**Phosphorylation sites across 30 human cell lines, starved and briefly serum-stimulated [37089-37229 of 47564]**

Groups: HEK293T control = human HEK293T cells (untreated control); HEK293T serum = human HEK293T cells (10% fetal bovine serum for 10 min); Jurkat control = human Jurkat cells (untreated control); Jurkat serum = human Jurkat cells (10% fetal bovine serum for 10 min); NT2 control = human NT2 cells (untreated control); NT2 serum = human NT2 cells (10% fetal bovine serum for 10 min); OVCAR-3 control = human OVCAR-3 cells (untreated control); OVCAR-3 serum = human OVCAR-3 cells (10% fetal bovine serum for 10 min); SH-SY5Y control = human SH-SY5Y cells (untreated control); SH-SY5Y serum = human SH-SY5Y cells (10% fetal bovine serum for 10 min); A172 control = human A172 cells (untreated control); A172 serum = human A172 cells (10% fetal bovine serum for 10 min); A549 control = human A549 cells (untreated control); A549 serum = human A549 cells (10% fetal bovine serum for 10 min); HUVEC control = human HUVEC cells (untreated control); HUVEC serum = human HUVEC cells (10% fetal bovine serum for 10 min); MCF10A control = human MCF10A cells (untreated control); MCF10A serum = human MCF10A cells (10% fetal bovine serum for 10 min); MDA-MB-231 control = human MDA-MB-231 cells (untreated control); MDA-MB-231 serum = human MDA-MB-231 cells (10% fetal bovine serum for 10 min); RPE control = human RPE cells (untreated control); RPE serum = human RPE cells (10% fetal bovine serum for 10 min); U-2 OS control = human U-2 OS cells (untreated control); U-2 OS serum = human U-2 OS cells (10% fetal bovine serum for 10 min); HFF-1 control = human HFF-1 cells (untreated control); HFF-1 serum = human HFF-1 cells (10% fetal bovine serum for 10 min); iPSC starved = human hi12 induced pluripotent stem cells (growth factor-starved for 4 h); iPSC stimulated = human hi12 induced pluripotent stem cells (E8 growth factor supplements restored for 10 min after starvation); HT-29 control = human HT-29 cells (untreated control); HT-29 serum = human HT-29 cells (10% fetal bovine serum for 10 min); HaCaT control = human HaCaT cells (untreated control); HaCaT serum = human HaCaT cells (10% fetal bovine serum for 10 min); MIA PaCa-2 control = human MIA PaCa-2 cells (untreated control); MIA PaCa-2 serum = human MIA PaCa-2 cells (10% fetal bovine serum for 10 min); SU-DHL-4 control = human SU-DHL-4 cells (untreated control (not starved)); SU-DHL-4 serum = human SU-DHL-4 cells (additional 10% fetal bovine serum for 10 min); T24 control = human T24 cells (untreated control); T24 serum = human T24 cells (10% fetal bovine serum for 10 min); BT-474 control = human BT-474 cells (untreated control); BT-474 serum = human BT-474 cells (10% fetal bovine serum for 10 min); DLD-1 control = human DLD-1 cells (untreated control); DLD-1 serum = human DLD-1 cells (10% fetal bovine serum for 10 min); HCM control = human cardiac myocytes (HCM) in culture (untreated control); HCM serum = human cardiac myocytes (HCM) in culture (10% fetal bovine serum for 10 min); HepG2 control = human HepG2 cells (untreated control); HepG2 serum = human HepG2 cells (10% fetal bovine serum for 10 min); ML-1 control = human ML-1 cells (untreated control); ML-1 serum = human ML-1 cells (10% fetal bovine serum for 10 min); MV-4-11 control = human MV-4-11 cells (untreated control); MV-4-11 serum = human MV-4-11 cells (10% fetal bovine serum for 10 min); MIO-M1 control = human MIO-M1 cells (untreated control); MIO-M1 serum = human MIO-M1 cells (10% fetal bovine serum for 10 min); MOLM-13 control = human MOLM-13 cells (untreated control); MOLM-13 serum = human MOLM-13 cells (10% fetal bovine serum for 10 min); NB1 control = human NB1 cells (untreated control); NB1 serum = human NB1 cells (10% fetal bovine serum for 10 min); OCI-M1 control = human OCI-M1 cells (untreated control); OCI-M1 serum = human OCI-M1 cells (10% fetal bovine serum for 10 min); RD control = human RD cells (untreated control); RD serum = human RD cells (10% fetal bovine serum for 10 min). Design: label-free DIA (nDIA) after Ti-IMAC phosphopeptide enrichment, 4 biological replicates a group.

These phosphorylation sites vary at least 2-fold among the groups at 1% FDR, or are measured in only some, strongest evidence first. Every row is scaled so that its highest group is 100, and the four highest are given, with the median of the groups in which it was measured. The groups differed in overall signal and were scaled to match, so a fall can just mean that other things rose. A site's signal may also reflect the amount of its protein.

Eukaryotic translation initiation factor 4 gamma 1 (EIF4G1 T318) [Q04637] [NT2 control (100), BT-474 control (84), Jurkat control (31), BT-474 serum (14), median of 6 (14)]
Chloride intracellular channel protein 2 (CLIC2 S2) [O15247] [ML-1 control (100), ML-1 serum (81), OCI-M1 control (55), OCI-M1 serum (46), median of 6 (46)]
Receptor-type tyrosine-protein phosphatase F (PTPRF S1293) [P10586] [BT-474 control (100), BT-474 serum (92), ML-1 control (16), DLD-1 serum (14), median of 6 (14)]
Probable helicase with zinc finger domain (HELZ S1764) [P42694] [OVCAR-3 serum (100), MV-4-11 control (96), MV-4-11 serum (81), OVCAR-3 control (4)]
Suppressor of cytokine signaling 6 (SOCS6 S419) [O14544] [MIA PaCa-2 serum (100), MIO-M1 control (80), A172 serum (70), MIA PaCa-2 control (67), median of 12 (37)]
Zinc finger protein GLI4 (GLI4 S114) [P10075] [RPE serum (100), HFF-1 serum (83), RPE control (42), HFF-1 control (2)]
Condensin complex subunit 2 (NCAPH S408) [Q15003] [U-2 OS serum (100), U-2 OS control (79), A549 control (75), A549 serum (55), median of 20 (17)]
Deaminated glutathione amidase (NIT1 S268) [Q86X76] [SU-DHL-4 control (100), SU-DHL-4 serum (79), MCF10A control (45), MCF10A serum (44), median of 8 (34)]
Phosphoribosylformylglycinamidine synthase (PFAS S165) [O15067] [OCI-M1 serum (100), OCI-M1 control (61), MV-4-11 serum (32), MV-4-11 control (3)]
Endophilin-A2 (SH3GL1 S75) [Q99961] [HepG2 control (100), HepG2 serum (85), HCM control (14), MIO-M1 serum (11), median of 8 (7)]
PRKC apoptosis WT1 regulator protein (PAWR T198) [Q96IZ0] [HCM control (100), HCM serum (51), HFF-1 control (29), HFF-1 serum (4)]
Serine/threonine-protein kinase WNK4 (WNK4 S680) [Q96J92] [T24 serum (100), T24 control (8), HT-29 serum (6), HT-29 control (3)]
Sickle tail protein homolog (KIAA1217 S1274) [Q5T5P2] [MCF10A serum (100), MCF10A control (74), BT-474 serum (38), BT-474 control (29), median of 8 (23)]
Segment polarity protein dishevelled homolog DVL-2 (DVL2 T151) [O14641] [A172 control (100), MDA-MB-231 serum (98), A172 serum (94), MDA-MB-231 control (85), median of 8 (55)]
Phenylalanine--tRNA ligase alpha subunit (FARSA S201) [Q9Y285] [RD serum (100), MOLM-13 serum (93), RD control (68), HepG2 control (39), median of 10 (11)]
Soluble lamin-associated protein of 75 kDa (FAM169A S527) [Q9Y6X4] [HaCaT serum (100), HaCaT control (96), U-2 OS control (38), HT-29 serum (25), median of 6 (25)]
Integrin alpha-7 (ITGA7 T1180) [Q13683] [HCM serum (100), RPE serum (66), HCM control (54), RPE control (44), median of 6 (44)]
1-phosphatidylinositol 4,5-bisphosphate phosphodiesterase delta-3 (PLCD3 S39) [Q8N3E9] [OVCAR-3 control (100), OVCAR-3 serum (47), U-2 OS control (32), U-2 OS serum (29), median of 8 (19)]
tRNA wybutosine-synthesizing protein 2 homolog (TRMT12 T87) [Q53H54] [OVCAR-3 serum (100), BT-474 serum (51), BT-474 control (51), Jurkat serum (42), median of 12 (19)]
Glial fibrillary acidic protein (GFAP S13) [P14136] [MIO-M1 serum (100), MIO-M1 control (2)]
Protein FAM162A (FAM162A S47) [Q96A26] [MIA PaCa-2 serum (100), MIA PaCa-2 control (81), Jurkat control (53), HT-29 control (52), median of 14 (23)]
DNA (cytosine-5)-methyltransferase 3B (DNMT3B Y392) [Q9UBC3] [NT2 serum (100), NT2 control (3)]
AF4/FMR2 family member 4 (AFF4 T359) [Q9UHB7] [OVCAR-3 serum (100), OVCAR-3 control (48), HaCaT serum (44), T24 serum (6), median of 6 (6)]
182 kDa tankyrase-1-binding protein (TNKS1BP1 S1054) [Q9C0C2] [iPSC stimulated (100), U-2 OS serum (100), iPSC starved (87), U-2 OS control (77), median of 8 (70)]
Seipin (BSCL2 S269) [Q96G97] [NB1 serum (100), NB1 control (93), MCF10A control (21), MCF10A serum (20), median of 6 (20)]
Tumor necrosis factor receptor superfamily member 6 (FAS T293) [P25445] [HCM control (100), HCM serum (74), HFF-1 control (32), RPE serum (16), median of 6 (16)]
Chromosome alignment-maintaining phosphoprotein 1 (CHAMP1 S126) [Q96JM3] [SH-SY5Y control (100), NB1 control (78), SH-SY5Y serum (67), RD serum (49), median of 18 (30)]
Phosphoinositide 3-kinase regulatory subunit 6 (PIK3R6 S313) [Q5UE93] [MV-4-11 serum (100), MV-4-11 control (59), MOLM-13 control (11), MOLM-13 serum (6)]
Nuclear receptor coactivator 2 (NCOA2 T457) [Q15596] [OVCAR-3 control (100), MOLM-13 serum (100), OVCAR-3 serum (79), iPSC starved (70), median of 8 (64)]
Acyl-CoA-binding domain-containing protein 6 (ACBD6 S108) [Q9BR61] [NB1 serum (100), MV-4-11 control (22), HUVEC serum (18), NB1 control (6), median of 6 (6)]
T-complex protein 11-like protein 2 (TCP11L2 S454) [Q8N4U5] [MIO-M1 control (100), MIO-M1 serum (92), HaCaT control (86), SU-DHL-4 serum (64), median of 12 (17)]
Adenylyltransferase and sulfurtransferase MOCS3 (MOCS3 Y157) [O95396] [MV-4-11 serum (100), MV-4-11 control (100), Jurkat control (41), Jurkat serum (26), median of 6 (26)]
Protein GREB1 (GREB1 S1190) [Q4ZG55] [BT-474 serum (100), BT-474 control (2)]
Nuclear pore complex protein Nup153 (NUP153 S234) [P49790] [iPSC stimulated (100), iPSC starved (92), HEK293T control (82), HEK293T serum (43), median of 12 (21)]
Coiled-coil domain-containing protein 85C (CCDC85C S206) [A6NKD9] [HaCaT control (100), HaCaT serum (1)]
Centrosome-associated protein 350 (CEP350 S802) [Q5VT06] [MOLM-13 serum (100), MOLM-13 control (89), NB1 control (21), Jurkat serum (20), median of 8 (20)]
Phosphatidylinositol 4,5-bisphosphate 3-kinase catalytic subunit gamma isoform (PIK3CG S974) [P48736] [MOLM-13 control (100), MV-4-11 control (85), MOLM-13 serum (75), MV-4-11 serum (71), median of 6 (71)]
Anaphase-promoting complex subunit 1 (ANAPC1 T537) [Q9H1A4] [DLD-1 serum (100), BT-474 serum (76), DLD-1 control (66), MV-4-11 serum (54), median of 16 (33)]
Protein shisa-9 (SHISA9 S337) [B4DS77] [iPSC starved (100), iPSC stimulated (80), OVCAR-3 serum (13), NT2 control (8), median of 6 (8)]
Rap guanine nucleotide exchange factor 1 (RAPGEF1 S223) [Q13905] [HUVEC serum (100), BT-474 serum (44), MIA PaCa-2 control (40), MV-4-11 control (23), median of 28 (14)]
RalBP1-associated Eps domain-containing protein 1 (REPS1 Y513) [Q96D71] [iPSC stimulated (100), iPSC starved (65), OCI-M1 serum (31), OCI-M1 control (28), median of 8 (19)]
RNA-binding motif, single-stranded-interacting protein 1 (RBMS1 S48) [P29558] [A549 serum (100), A549 control (2)]
Transcription elongation factor SPT6 (SUPT6H T1697) [Q7KZ85] [SH-SY5Y serum (100), Jurkat serum (81), NT2 serum (54), iPSC starved (47), median of 14 (37)]
Kinesin-like protein KIF27 (KIF27 S704) [Q86VH2] [SH-SY5Y control (100), SH-SY5Y serum (65), MV-4-11 control (45), MV-4-11 serum (32), median of 12 (20)]
Zinc finger and BTB domain-containing protein 37 (ZBTB37 S188) [Q5TC79] [NB1 serum (100), HepG2 serum (95), HepG2 control (81), NB1 control (43), median of 12 (26)]
Anaphase-promoting complex subunit 10 (ANAPC10 T7) [Q9UM13] [OCI-M1 control (100), T24 control (68), iPSC stimulated (32), T24 serum (9), median of 6 (9)]
Interleukin-4 receptor subunit alpha (IL4R S507) [P24394] [RD control (100), RD serum (75), HUVEC control (34), MCF10A serum (33), median of 12 (22)]
Acetyl-CoA carboxylase 1 (ACACA S77) [Q13085] [NT2 control (100), A172 control (96), OVCAR-3 serum (37), OVCAR-3 control (28), median of 6 (28)]
Heterogeneous nuclear ribonucleoprotein A0 (HNRNPA0 S88) [Q13151] [SU-DHL-4 control (100), SU-DHL-4 serum (81), NT2 control (8), NT2 serum (7)]
Coiled-coil domain-containing protein 85C (CCDC85C S411) [A6NKD9] [OVCAR-3 control (100), OVCAR-3 serum (36), HEK293T control (6), HEK293T serum (5)]
Kinesin-like protein KIF26A (KIF26A S1335) [Q9ULI4] [SH-SY5Y serum (100), SH-SY5Y control (91), NB1 control (52), NB1 serum (27), median of 10 (9)]
Teashirt homolog 3 (TSHZ3 S647) [Q63HK5] [iPSC stimulated (100), RD control (96), iPSC starved (46), U-2 OS control (9), median of 6 (9)]
Kinesin light chain 2 (KLC2 S556) [Q9H0B6] [NT2 control (100), HaCaT control (80), T24 control (71), HaCaT serum (57), median of 10 (22)]
Protein FAM53C (FAM53C S82) [Q9NYF3] [OCI-M1 control (100), Jurkat serum (97), RD control (85), OCI-M1 serum (79), median of 8 (78)]
E3 ubiquitin/ISG15 ligase TRIM25 (TRIM25 S546) [Q14258] [ML-1 control (100), MOLM-13 control (49), SU-DHL-4 serum (43), DLD-1 control (37), median of 12 (16)]
TRAF-type zinc finger domain-containing protein 1 (TRAFD1 S326) [O14545] [SH-SY5Y control (100), SH-SY5Y serum (2)]
Transmembrane protein 200A (TMEM200A T34) [Q86VY9] [A172 serum (100), U-2 OS serum (8), U-2 OS control (7), A172 control (2)]
Leucine zipper protein 1 (LUZP1 S415) [Q86V48] [HCM control (100), HT-29 control (51), HCM serum (45), T24 serum (26), median of 6 (26)]
Integral membrane protein GPR137 (GPR137 S366) [Q96N19] [HCM serum (100), HCM control (57), U-2 OS control (33), U-2 OS serum (16), median of 6 (16)]
Nipped-B-like protein (NIPBL S256) [Q6KC79] [SU-DHL-4 serum (100), HaCaT serum (57), SU-DHL-4 control (43), T24 serum (38), median of 8 (14)]
Ankyrin repeat domain-containing protein 6 (ANKRD6 S328) [Q9Y2G4] [HEK293T control (100), MIO-M1 control (83), HEK293T serum (50), MIO-M1 serum (19), median of 6 (19)]
Insulin-like growth factor 2 mRNA-binding protein 2 (IGF2BP2 T570) [Q9Y6M1] [HepG2 serum (100), HepG2 control (90), MOLM-13 serum (9), MOLM-13 control (6)]
Angiomotin (AMOT S847) [Q4VCS5] [MIO-M1 control (100), HEK293T control (69), HEK293T serum (28), HaCaT control (5), median of 6 (5)]
Plectin (PLEC S2755) [Q15149] [HFF-1 control (100), ML-1 control (96), HFF-1 serum (90), ML-1 serum (87), median of 16 (43)]
Dedicator of cytokinesis protein 1 (DOCK1 S1664) [Q14185] [HT-29 serum (100), HT-29 control (89), SH-SY5Y control (66), HaCaT control (17), median of 6 (17)]
A-kinase anchor protein 13 (AKAP13 S1123) [Q12802] [HaCaT serum (100), SU-DHL-4 serum (66), HaCaT control (62), ML-1 control (50), median of 18 (25)]
Protein KIBRA (WWC1 S931) [Q8IX03] [BT-474 control (100), HaCaT control (42), BT-474 serum (33), MV-4-11 control (14), median of 6 (14)]
Dynamin-1 (DNM1 S853) [Q05193] [U-2 OS serum (100), A172 serum (58), A172 control (23), HEK293T control (10), median of 6 (10)]
1-phosphatidylinositol 4,5-bisphosphate phosphodiesterase gamma-2 (PLCG2 S785) [P16885] [SU-DHL-4 control (100), SU-DHL-4 serum (93), MV-4-11 serum (11), MV-4-11 control (11)]
Treslin (TICRR S1728) [Q7Z2Z1] [HEK293T control (100), iPSC starved (15), HEK293T serum (11), NT2 control (7), median of 6 (7)]
Protein C-ets-1 (ETS1 S26) [P14921] [Jurkat serum (100), Jurkat control (54), SU-DHL-4 serum (39), SU-DHL-4 control (19), median of 6 (19)]
Adhesion G-protein coupled receptor G6 (ADGRG6 S1168) [Q86SQ4] [MIA PaCa-2 control (100), MIA PaCa-2 serum (79), HepG2 control (24), T24 serum (23), median of 8 (20)]
Protein FAM98A (FAM98A S388) [Q8NCA5] [HCM control (100), OVCAR-3 serum (71), HCM serum (69), U-2 OS serum (63), median of 22 (32)]
Protein POF1B (POF1B S413) [Q8WVV4] [HaCaT control (100), HaCaT serum (97), Jurkat serum (75), HT-29 serum (55), median of 8 (49)]
Mitogen-activated protein kinase kinase kinase 5 (MAP3K5 S958) [Q99683] [Jurkat control (100), HFF-1 control (89), Jurkat serum (88), HT-29 control (60), median of 18 (35)]
Large ribosomal subunit protein uL6 (RPL9 S6) [P32969] [MOLM-13 serum (100), MOLM-13 control (95), MV-4-11 serum (17), MV-4-11 control (2)]
Death domain-associated protein 6 (DAXX S647) [Q9UER7] [T24 serum (100), T24 control (95), MV-4-11 control (71), MV-4-11 serum (50), median of 14 (22)]
LIM domain only protein 7 (LMO7 T818) [Q8WWI1] [HFF-1 serum (100), MIO-M1 serum (20), RPE serum (15), HCM serum (12), median of 10 (8)]
Formin-like protein 1 (FMNL1 S909) [O95466] [MOLM-13 serum (100), MOLM-13 control (91), Jurkat serum (90), Jurkat control (62), median of 8 (56)]
[F-actin]-monooxygenase MICAL2 (MICAL2 S1668) [O94851] [BT-474 control (100), HT-29 control (92), HaCaT control (48), HaCaT serum (28), median of 8 (26)]
Tyrosine-protein phosphatase non-receptor type 13 (PTPN13 S914) [Q12923] [HEK293T serum (100), NT2 serum (85), NT2 control (75), ML-1 control (29), median of 6 (29)]
CTP synthase 2 (CTPS2 S12) [Q9NRF8] [ML-1 control (100), NT2 control (65), MIO-M1 control (60), Jurkat control (56), median of 28 (26)]
Ret finger protein-like 3 (RFPL3 S5) [O75679] [HCM serum (100), HCM control (83), A172 serum (23), RD control (22), median of 6 (22)]
CDK5 regulatory subunit-associated protein 2 (CDK5RAP2 S547) [Q96SN8] [MOLM-13 control (100), MV-4-11 control (82), MDA-MB-231 serum (80), SH-SY5Y serum (72), median of 34 (35)]
Pleckstrin homology domain-containing family G member 3 (PLEKHG3 S12) [A1L390] [U-2 OS control (100), HEK293T control (83), A549 control (37), A549 serum (13), median of 6 (13)]
Transcription initiation factor TFIID subunit 4 (TAF4 S1036) [O00268] [ML-1 serum (100), ML-1 control (91), HT-29 serum (13), SU-DHL-4 serum (13), median of 10 (12)]
Enoyl-CoA hydratase, mitochondrial (ECHS1 S107) [P30084] [HT-29 serum (100), HT-29 control (78), HEK293T control (8), HEK293T serum (5)]
Retinoic acid receptor alpha (RARA S443) [P10276] [HepG2 serum (100), HT-29 control (84), HT-29 serum (67), RD serum (56), median of 8 (45)]
Nuclear factor of activated T-cells, cytoplasmic 2 (NFATC2 S73) [Q13469] [HepG2 serum (100), HepG2 control (34), OCI-M1 serum (24), OCI-M1 control (4)]
Protein phosphatase 1 regulatory subunit 21 (PPP1R21 S101) [Q6ZMI0] [SU-DHL-4 control (100), SU-DHL-4 serum (91), T24 serum (36), T24 control (6)]
Heat shock 70 kDa protein 12B (HSPA12B T42) [Q96MM6] [RD control (100), RD serum (78), NT2 control (67), NT2 serum (53), median of 6 (53)]
Chromosome transmission fidelity protein 18 homolog (CHTF18 S624) [Q8WVB6] [MOLM-13 control (100), OCI-M1 control (97), SU-DHL-4 control (90), SU-DHL-4 serum (79), median of 8 (28)]
Gasdermin-D (GSDMD S79) [P57764] [MDA-MB-231 serum (100), MDA-MB-231 control (37), OCI-M1 serum (9), OCI-M1 control (4)]
Nuclear receptor subfamily 4 group A member 2 (NR4A2 S351) [P43354] [OVCAR-3 control (100), A549 serum (85), A549 control (53), OVCAR-3 serum (42), median of 12 (22)]
Hormone-sensitive lipase (LIPE S870) [Q05469] [HT-29 control (100), HT-29 serum (65), SU-DHL-4 control (12), SU-DHL-4 serum (12)]
Ubiquitin carboxyl-terminal hydrolase 54 (USP54 S988) [Q70EL1] [HaCaT control (100), BT-474 control (9), HaCaT serum (8), HT-29 control (4), median of 6 (4)]
GRB2-associated-binding protein 1 (GAB1 S244) [Q13480] [SH-SY5Y control (100), SH-SY5Y serum (85), BT-474 serum (79), BT-474 control (76), median of 10 (53)]
Zinc finger protein basonuclin-1 (BNC1 T624) [Q01954] [MCF10A control (100), MCF10A serum (87), T24 serum (76), HaCaT serum (42), median of 8 (41)]
Trafficking protein particle complex subunit 10 (TRAPPC10 Y441) [P48553] [OCI-M1 serum (100), OCI-M1 control (100), MOLM-13 control (67), MOLM-13 serum (62), median of 16 (13)]
Neuroblast differentiation-associated protein AHNAK (AHNAK S407) [Q09666] [HaCaT control (100), HaCaT serum (2)]
RNA-binding protein 34 (RBM34 T225) [P42696] [MOLM-13 serum (100), MOLM-13 control (77), OCI-M1 serum (43), OCI-M1 control (4)]
Malate dehydrogenase, mitochondrial (MDH2 S33) [P40926] [MCF10A serum (100), SU-DHL-4 serum (96), HepG2 control (89), SU-DHL-4 control (89), median of 28 (37)]
DNA repair protein RAD50 (RAD50 T76) [Q92878] [OVCAR-3 control (100), OVCAR-3 serum (2)]
FAS-associated factor 2 (FAF2 Y272) [Q96CS3] [NB1 control (100), NB1 serum (3)]
CCAAT/enhancer-binding protein zeta (CEBPZ S973) [Q03701] [iPSC stimulated (100), iPSC starved (35), DLD-1 control (17), DLD-1 serum (1)]
TP53-binding protein 1 (TP53BP1 S1353) [Q12888] [ML-1 serum (100), ML-1 control (90), HaCaT control (21), HaCaT serum (21), median of 8 (19)]
Fructose-bisphosphate aldolase A (ALDOA Y3) [P04075] [MOLM-13 control (100), MOLM-13 serum (85), MV-4-11 serum (72), MV-4-11 control (57), median of 6 (57)]
Myosin-10 (MYH10 T1328) [P35580] [SH-SY5Y control (100), SH-SY5Y serum (2)]
Unconventional myosin-Ig (MYO1G S689) [B0I1T2] [MV-4-11 serum (100), MV-4-11 control (93), Jurkat control (11), Jurkat serum (8)]
A-kinase anchor protein 6 (AKAP6 T368) [Q13023] [RD control (100), RD serum (84), NB1 control (11), NB1 serum (10)]
Insulin receptor substrate 1 (IRS1 Y551) [P35568] [HFF-1 serum (100), RD serum (96), HFF-1 control (78), HCM serum (69), median of 14 (31)]
Microtubule-associated serine/threonine-protein kinase 3 (MAST3 T121) [O60307] [MOLM-13 control (100), MOLM-13 serum (98), MV-4-11 control (32), MV-4-11 serum (10), median of 6 (10)]
Heat shock 70 kDa protein 1A (HSPA1A T37) [P0DMV8] [OCI-M1 serum (100), OCI-M1 control (2)]
Mediator of DNA damage checkpoint protein 1 (MDC1 S1400) [Q14676] [Jurkat serum (100), HEK293T control (92), OVCAR-3 control (44), OCI-M1 serum (23), median of 10 (21)]
Talin-1 (TLN1 T2171) [Q9Y490] [HFF-1 control (100), MIO-M1 control (84), HFF-1 serum (81), HUVEC control (64), median of 10 (44)]
Transforming acidic coiled-coil-containing protein 1 (TACC1 T156) [O75410] [MIO-M1 serum (100), HFF-1 serum (20), MIO-M1 control (17), OVCAR-3 serum (13), median of 8 (10)]
Zinc finger protein 276 (ZNF276 S312) [Q8N554] [MV-4-11 serum (100), MV-4-11 control (58), HepG2 control (39), Jurkat serum (27), median of 14 (13)]
Palmitoyltransferase ZDHHC5 (ZDHHC5 S376) [Q9C0B5] [OVCAR-3 serum (100), OVCAR-3 control (72), ML-1 serum (43), MDA-MB-231 control (32), median of 8 (26)]
Serine/threonine-protein kinase WNK3 (WNK3 S62) [Q9BYP7] [NT2 control (100), OVCAR-3 control (65), SH-SY5Y control (61), OVCAR-3 serum (50), median of 8 (35)]
Centrosomal protein of 85 kDa-like (CEP85L S351) [Q5SZL2] [Jurkat control (100), Jurkat serum (80), iPSC stimulated (9), iPSC starved (7)]
Protein OS-9 (OS9 S103) [Q13438] [OCI-M1 control (100), OCI-M1 serum (82), MOLM-13 control (10), MOLM-13 serum (6)]
Endomucin (EMCN S237) [Q9ULC0] [HCM control (100), HCM serum (69), MIA PaCa-2 serum (28), MIA PaCa-2 control (26), median of 6 (26)]
Protein salvador homolog 1 (SAV1 T76) [Q9H4B6] [HFF-1 serum (100), DLD-1 serum (26), HFF-1 control (19), T24 control (19), median of 14 (13)]
Zinc finger protein 316 (ZNF316 T100) [A6NFI3] [SU-DHL-4 serum (100), U-2 OS serum (68), U-2 OS control (53), SH-SY5Y control (50), median of 14 (17)]
[F-actin]-monooxygenase MICAL3 (MICAL3 S1998) [Q7RTP6] [SH-SY5Y control (100), ML-1 control (90), OVCAR-3 control (57), OVCAR-3 serum (22), median of 14 (12)]
Zinc finger protein 597 (ZNF597 T109) [Q96LX8] [NT2 control (100), NT2 serum (92), U-2 OS control (33), U-2 OS serum (5)]
Metalloreductase STEAP2 (STEAP2 S9) [Q8NFT2] [OVCAR-3 serum (100), HCM serum (90), MCF10A serum (90), HCM control (85), median of 14 (38)]
Zinc finger protein 800 (ZNF800 T424) [Q2TB10] [Jurkat serum (100), MOLM-13 control (67), MOLM-13 serum (66), SH-SY5Y serum (54), median of 16 (26)]
Histone-lysine N-methyltransferase SETD2 (SETD2 T268) [Q9BYW2] [iPSC stimulated (100), iPSC starved (44), NT2 serum (42), NT2 control (18), median of 6 (18)]
Nucleolar and coiled-body phosphoprotein 1 (NOLC1 S637) [Q14978] [MIA PaCa-2 serum (100), MIA PaCa-2 control (98), HaCaT serum (47), HaCaT control (41), median of 18 (9)]
C-Jun-amino-terminal kinase-interacting protein 1 (MAPK8IP1 S366) [Q9UQF2] [NB1 serum (100), NB1 control (3)]
Coilin (COIL Y488) [P38432] [MIA PaCa-2 serum (100), HCM serum (43), HT-29 serum (7), HT-29 control (6), median of 6 (6)]
Mitogen-activated protein kinase kinase kinase 20 (MAP3K20 S568) [Q9NYL2] [OCI-M1 serum (100), MV-4-11 serum (100), OCI-M1 control (93), MV-4-11 control (73), median of 6 (73)]
Integrin beta-3 (ITGB3 T779) [P05106] [HCM control (100), HCM serum (85), ML-1 control (77), ML-1 serum (73), median of 6 (73)]
Transmembrane channel-like protein 7 (TMC7 T70) [Q7Z402] [HT-29 serum (100), Jurkat control (7), HT-29 control (3), Jurkat serum (3)]
Guanine nucleotide exchange factor VAV3 (VAV3 S786) [Q9UKW4] [MOLM-13 serum (100), HaCaT control (39), OVCAR-3 serum (32), Jurkat control (10), median of 10 (6)]
Filaggrin (FLG S2353) [P20930] [OVCAR-3 control (100), OVCAR-3 serum (64), HaCaT control (13), HaCaT serum (7)]
Mediator of DNA damage checkpoint protein 1 (MDC1 T1781) [Q14676] [SH-SY5Y serum (100), HEK293T serum (93), U-2 OS control (88), OVCAR-3 control (87), median of 26 (52)]
Centrosome-associated protein CEP250 (CEP250 S2433) [Q9BV73] [Jurkat control (100), SU-DHL-4 control (91), Jurkat serum (69), SU-DHL-4 serum (43), median of 6 (43)]
Methyl-CpG-binding domain protein 6 (MBD6 S221) [Q96DN6] [RPE control (100), HFF-1 control (85), MIO-M1 control (59), A172 control (41), median of 14 (16)]
Centrosomal protein of 85 kDa-like (CEP85L S207) [Q5SZL2] [Jurkat serum (100), RD control (83), RD serum (64), Jurkat control (61), median of 14 (17)]